# Nuclear proteome of human A549 and U2OS cells after VRK1 knockdown

Nuclear lysates were prepared from human A549 lung adenocarcinoma and U2OS osteosarcoma cells transfected with a non-targeting siRNA or with either of two siRNAs against VRK1. VRK1 is a nuclear serine/threonine kinase that phosphorylates histones and DNA-damage response proteins and contributes to chromatin remodeling. Proteins were measured by label-free mass spectrometry.

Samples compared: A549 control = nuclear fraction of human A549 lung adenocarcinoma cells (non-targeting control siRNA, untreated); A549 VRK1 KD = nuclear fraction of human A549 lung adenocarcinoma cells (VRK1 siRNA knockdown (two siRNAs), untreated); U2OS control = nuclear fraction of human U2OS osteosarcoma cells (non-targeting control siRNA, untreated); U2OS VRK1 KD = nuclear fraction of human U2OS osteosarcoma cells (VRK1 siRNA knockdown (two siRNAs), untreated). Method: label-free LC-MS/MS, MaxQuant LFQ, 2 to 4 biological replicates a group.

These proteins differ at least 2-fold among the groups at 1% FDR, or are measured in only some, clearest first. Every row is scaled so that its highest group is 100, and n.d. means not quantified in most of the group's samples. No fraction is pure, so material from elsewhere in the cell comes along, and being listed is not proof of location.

Nestin (NES) [P48681]: A549 control = <1, A549 VRK1 KD = n.d., U2OS control = 79, U2OS VRK1 KD = 100; Nesprin-2 (SYNE2) [Q8WXH0]: A549 control = 5, A549 VRK1 KD = 4, U2OS control = 98, U2OS VRK1 KD = 100; ATPase family AAA domain-containing protein 2 (ATAD2/ATAD2B) [Q6PL18]: A549 control = n.d., A549 VRK1 KD = 3, U2OS control = 100, U2OS VRK1 KD = 98; Plastin-1 (PLS1/LCP1) [Q14651]: A549 control = 92, A549 VRK1 KD = 100, U2OS control = 3, U2OS VRK1 KD = 4; Anterior gradient protein 2 homolog (AGR2/AGR3) [O95994]: A549 control = 79, A549 VRK1 KD = 100, U2OS control = <1, U2OS VRK1 KD = n.d.; ATP-binding cassette sub-family C member 2 (ABCC2) [Q92887]: A549 control = 86, A549 VRK1 KD = 100, U2OS control = 10, U2OS VRK1 KD = 4; RNA-binding protein 47 (RBM47/RBM46/A1CF) [A0AV96]: A549 control = 100, A549 VRK1 KD = 95, U2OS control = 8, U2OS VRK1 KD = 4; DNA dC->dU-editing enzyme APOBEC-3B (APOBEC3B/APOBEC3A) [Q9UH17]: A549 control = n.d., A549 VRK1 KD = 2, U2OS control = 61, U2OS VRK1 KD = 100; Dehydrogenase/reductase SDR family member 2, mitochondrial (DHRS2) [Q13268]: A549 control = 1, A549 VRK1 KD = n.d., U2OS control = 100, U2OS VRK1 KD = 64.
Keratin, type I cytoskeletal 19 (KRT19/KRT12/KRT222) [P08727]: A549 control = 79, A549 VRK1 KD = 100, U2OS control = 14, U2OS VRK1 KD = 11; Insulin-like growth factor 2 mRNA-binding protein 3 (IGF2BP3) [O00425]: A549 control = 82, A549 VRK1 KD = 100, U2OS control = 11, U2OS VRK1 KD = 13; Keratin, type II cytoskeletal 8 (KRT8/KRT84) [P05787]: A549 control = 100, A549 VRK1 KD = 82, U2OS control = 21, U2OS VRK1 KD = 14; Stomatin (STOM) [P27105]: A549 control = 100, A549 VRK1 KD = 84, U2OS control = 16, U2OS VRK1 KD = 18; Keratin, type I cytoskeletal 18 (KRT18/KRT35) [P05783]: A549 control = 100, A549 VRK1 KD = 81, U2OS control = 24, U2OS VRK1 KD = 16; Nucleolar transcription factor 1 (UBTF) [P17480]: A549 control = 47, A549 VRK1 KD = 11, U2OS control = 100, U2OS VRK1 KD = 5; SUN domain-containing protein 1 (SUN1) [O94901]: A549 control = 9, A549 VRK1 KD = 11, U2OS control = 91, U2OS VRK1 KD = 100; Pogo transposable element with ZNF domain (POGZ) [Q7Z3K3]: A549 control = 11, A549 VRK1 KD = 8, U2OS control = 88, U2OS VRK1 KD = 100; Band 4.1-like protein 2 (EPB41L2) [O43491]: A549 control = 5, A549 VRK1 KD = 5, U2OS control = 80, U2OS VRK1 KD = 100.
SWI/SNF complex subunit SMARCC1 (SMARCC1) [Q92922]: A549 control = 11, A549 VRK1 KD = 16, U2OS control = 84, U2OS VRK1 KD = 100; Tyrosine-protein kinase Yes (YES1/FYN/HCK/…) [P07947]: A549 control = 20, A549 VRK1 KD = 23, U2OS control = 81, U2OS VRK1 KD = 100; Glyceraldehyde-3-phosphate dehydrogenase (GAPDH/GAPDHS) [P04406]: A549 control = 6, A549 VRK1 KD = 41, U2OS control = 53, U2OS VRK1 KD = 100; Ensconsin (MAP7/MAP7D1) [Q14244]: A549 control = 100, A549 VRK1 KD = 83, U2OS control = 15, U2OS VRK1 KD = 11; Keratin, type II cytoskeletal 7 (KRT7) [P08729]: A549 control = 100, A549 VRK1 KD = 85, U2OS control = 28, U2OS VRK1 KD = 19; Insulin-like growth factor 2 mRNA-binding protein 1 (IGF2BP1/STXBP2/CDSN) [Q9NZI8]: A549 control = 69, A549 VRK1 KD = 100, U2OS control = 20, U2OS VRK1 KD = 17; Alpha-actinin-1 (ACTN1) [P12814]: A549 control = 18, A549 VRK1 KD = 15, U2OS control = 89, U2OS VRK1 KD = 100; Anillin (ANLN) [Q9NQW6]: A549 control = n.d., A549 VRK1 KD = 16, U2OS control = 100, U2OS VRK1 KD = 91; Junction plakoglobin (JUP) [P14923]: A549 control = 100, A549 VRK1 KD = 90, U2OS control = 32, U2OS VRK1 KD = 29.
Sequestosome-1 (SQSTM1) [Q13501]: A549 control = 50, A549 VRK1 KD = 100, U2OS control = 14, U2OS VRK1 KD = 18; Na(+)/H(+) exchange regulatory cofactor NHE-RF2 (NHERF2) [Q15599]: A549 control = 100, A549 VRK1 KD = 95, U2OS control = 38, U2OS VRK1 KD = 28; E3 ubiquitin-protein ligase UHRF1 (UHRF1) [Q96T88]: A549 control = 16, A549 VRK1 KD = 23, U2OS control = 79, U2OS VRK1 KD = 100; RNA-binding protein FXR2 (FXR2) [P51116]: A549 control = 84, A549 VRK1 KD = 100, U2OS control = 36, U2OS VRK1 KD = 26; Mitotic interactor and substrate of PLK1 (MISP) [Q8IVT2]: A549 control = 100, A549 VRK1 KD = 69, U2OS control = 30, U2OS VRK1 KD = 17; Annexin A2 (ANXA2/ANXA2P2) [P07355]: A549 control = 100, A549 VRK1 KD = 68, U2OS control = 37, U2OS VRK1 KD = 31; Constitutive coactivator of PPAR-gamma-like protein 1 (FAM120A/FAM120A2P) [Q9NZB2]: A549 control = 73, A549 VRK1 KD = 100, U2OS control = 23, U2OS VRK1 KD = 18; LIM domain only protein 7 (LMO7) [Q8WWI1]: A549 control = 89, A549 VRK1 KD = 100, U2OS control = 22, U2OS VRK1 KD = 21; Disks large homolog 1 (DLG1/DLG2) [Q12959]: A549 control = 32, A549 VRK1 KD = 24, U2OS control = 100, U2OS VRK1 KD = 89.
Protein S100-A10 (S100A10) [P60903]: A549 control = 100, A549 VRK1 KD = 64, U2OS control = 35, U2OS VRK1 KD = 29; Pinin (PNN) [Q9H307]: A549 control = 74, A549 VRK1 KD = 25, U2OS control = 100, U2OS VRK1 KD = 20; Retinoic acid-induced protein 3 (GPRC5A) [Q8NFJ5]: A549 control = 100, A549 VRK1 KD = 92, U2OS control = 36, U2OS VRK1 KD = 25; Probable ATP-dependent RNA helicase DDX6 (DDX6) [P26196]: A549 control = 83, A549 VRK1 KD = 100, U2OS control = 41, U2OS VRK1 KD = 34; Eukaryotic translation initiation factor 3 subunit H (EIF3H) [O15372]: A549 control = 100, A549 VRK1 KD = 96, U2OS control = 40, U2OS VRK1 KD = 34; Zinc finger MYM-type protein 3 (ZMYM3) [Q14202]: A549 control = 30, A549 VRK1 KD = 28, U2OS control = 100, U2OS VRK1 KD = 95; Centromere protein V (CENPV) [Q7Z7K6]: A549 control = 51, A549 VRK1 KD = 100, U2OS control = 29, U2OS VRK1 KD = 29; Eukaryotic translation initiation factor 3 subunit F (EIF3F) [O00303]: A549 control = 100, A549 VRK1 KD = 72, U2OS control = 37, U2OS VRK1 KD = 30; Guanine nucleotide-binding protein G(i) subunit alpha-1 (GNAI1) [P63096]: A549 control = 87, A549 VRK1 KD = 100, U2OS control = 40, U2OS VRK1 KD = 41.
Eukaryotic translation initiation factor 4 gamma 1 (EIF4G1/EIF4G3/C7orf57) [Q04637]: A549 control = 95, A549 VRK1 KD = 100, U2OS control = 44, U2OS VRK1 KD = 41; 2,4-dienoyl-CoA reductase [(3E)-enoyl-CoA-producing], mitochondrial (DECR1) [Q16698]: A549 control = 81, A549 VRK1 KD = 100, U2OS control = 32, U2OS VRK1 KD = 33; Alpha-adducin (ADD1/ADD2) [P35611]: A549 control = 38, A549 VRK1 KD = 32, U2OS control = 98, U2OS VRK1 KD = 100; Importin subunit alpha-1 (KPNA2) [P52292]: A549 control = 38, A549 VRK1 KD = 47, U2OS control = 87, U2OS VRK1 KD = 100; Transcription factor BTF3 (BTF3) [P20290]: A549 control = 100, A549 VRK1 KD = 67, U2OS control = 38, U2OS VRK1 KD = 31; Eukaryotic peptide chain release factor subunit 1 (ETF1) [P62495]: A549 control = 98, A549 VRK1 KD = 100, U2OS control = 49, U2OS VRK1 KD = 32; Eukaryotic initiation factor 4A-I (EIF4A1) [P60842]: A549 control = 100, A549 VRK1 KD = 98, U2OS control = 41, U2OS VRK1 KD = 43; Kinesin-like protein KIF2A (KIF2A/KIF2B) [O00139]: A549 control = 35, A549 VRK1 KD = 71, U2OS control = 94, U2OS VRK1 KD = 100; Replication factor C subunit 4 (RFC4) [P35249]: A549 control = 51, A549 VRK1 KD = 36, U2OS control = 100, U2OS VRK1 KD = 99.
Heat shock protein HSP 90-alpha (HSP90AA1/HSP90AA2P/HSP90AA5P/…) [P07900]: A549 control = 87, A549 VRK1 KD = 100, U2OS control = 38, U2OS VRK1 KD = 43; Myoferlin (MYOF) [Q9NZM1]: A549 control = 100, A549 VRK1 KD = 87, U2OS control = 39, U2OS VRK1 KD = 41; Replication factor C subunit 2 (RFC2) [P35250]: A549 control = 37, A549 VRK1 KD = 40, U2OS control = 86, U2OS VRK1 KD = 100; La-related protein 1 (LARP1/LARP1B) [Q6PKG0]: A549 control = 100, A549 VRK1 KD = 93, U2OS control = 50, U2OS VRK1 KD = 39; Ras GTPase-activating protein-binding protein 2 (G3BP2) [Q9UN86]: A549 control = 100, A549 VRK1 KD = 92, U2OS control = 51, U2OS VRK1 KD = 45; Eukaryotic translation initiation factor 3 subunit B (EIF3B) [P55884]: A549 control = 100, A549 VRK1 KD = 93, U2OS control = 48, U2OS VRK1 KD = 45; Eukaryotic translation initiation factor 3 subunit K (EIF3K) [Q9UBQ5]: A549 control = 100, A549 VRK1 KD = 88, U2OS control = 45, U2OS VRK1 KD = 41; Phenylalanine--tRNA ligase beta subunit (FARSB) [Q9NSD9]: A549 control = 100, A549 VRK1 KD = 82, U2OS control = 51, U2OS VRK1 KD = 43; Proliferation-associated protein 2G4 (PA2G4) [Q9UQ80]: A549 control = 98, A549 VRK1 KD = 100, U2OS control = 53, U2OS VRK1 KD = 47.
Zinc finger protein ubi-d4 (DPF2) [Q92785]: A549 control = 48, A549 VRK1 KD = 48, U2OS control = 86, U2OS VRK1 KD = 100; Unconventional myosin-XVIIIa (MYO18A) [Q92614]: A549 control = 88, A549 VRK1 KD = 100, U2OS control = 41, U2OS VRK1 KD = 45; AT-rich interactive domain-containing protein 2 (ARID2) [Q68CP9]: A549 control = 45, A549 VRK1 KD = 44, U2OS control = 86, U2OS VRK1 KD = 100; Phenylalanine--tRNA ligase alpha subunit (FARSA) [Q9Y285]: A549 control = 100, A549 VRK1 KD = 95, U2OS control = 54, U2OS VRK1 KD = 41; Eukaryotic translation initiation factor 3 subunit L (EIF3L) [Q9Y262]: A549 control = 100, A549 VRK1 KD = 92, U2OS control = 45, U2OS VRK1 KD = 44; PDZ and LIM domain protein 7 (PDLIM7) [Q9NR12]: A549 control = 46, A549 VRK1 KD = 48, U2OS control = 100, U2OS VRK1 KD = 99; Chromodomain-helicase-DNA-binding protein 4 (CHD4) [Q14839]: A549 control = 44, A549 VRK1 KD = 49, U2OS control = 89, U2OS VRK1 KD = 100; Probable ATP-dependent RNA helicase DDX41 (DDX41) [Q9UJV9]: A549 control = 80, A549 VRK1 KD = 100, U2OS control = 45, U2OS VRK1 KD = 50; Staphylococcal nuclease domain-containing protein 1 (SND1) [Q7KZF4]: A549 control = 100, A549 VRK1 KD = 94, U2OS control = 52, U2OS VRK1 KD = 48.
RNA-binding protein Raly (RALY) [Q9UKM9]: A549 control = 48, A549 VRK1 KD = 55, U2OS control = 87, U2OS VRK1 KD = 100; Heterogeneous nuclear ribonucleoprotein U-like protein 1 (HNRNPUL1) [Q9BUJ2]: A549 control = 100, A549 VRK1 KD = 82, U2OS control = 57, U2OS VRK1 KD = 49.

Most top rows separate the two lines: keratins 7, 8, 18 and 19, AGR2, ABCC2 and GPRC5A are high in A549, while nestin, nesprin-2 and APOBEC3B are high in U2OS. The nucleolar transcription factor UBTF is lower with VRK1 siRNA in both lines. The extract also contains cytoplasmic and cytoskeletal proteins such as keratins, GAPDH and HSP90, so it is not a pure nuclear fraction.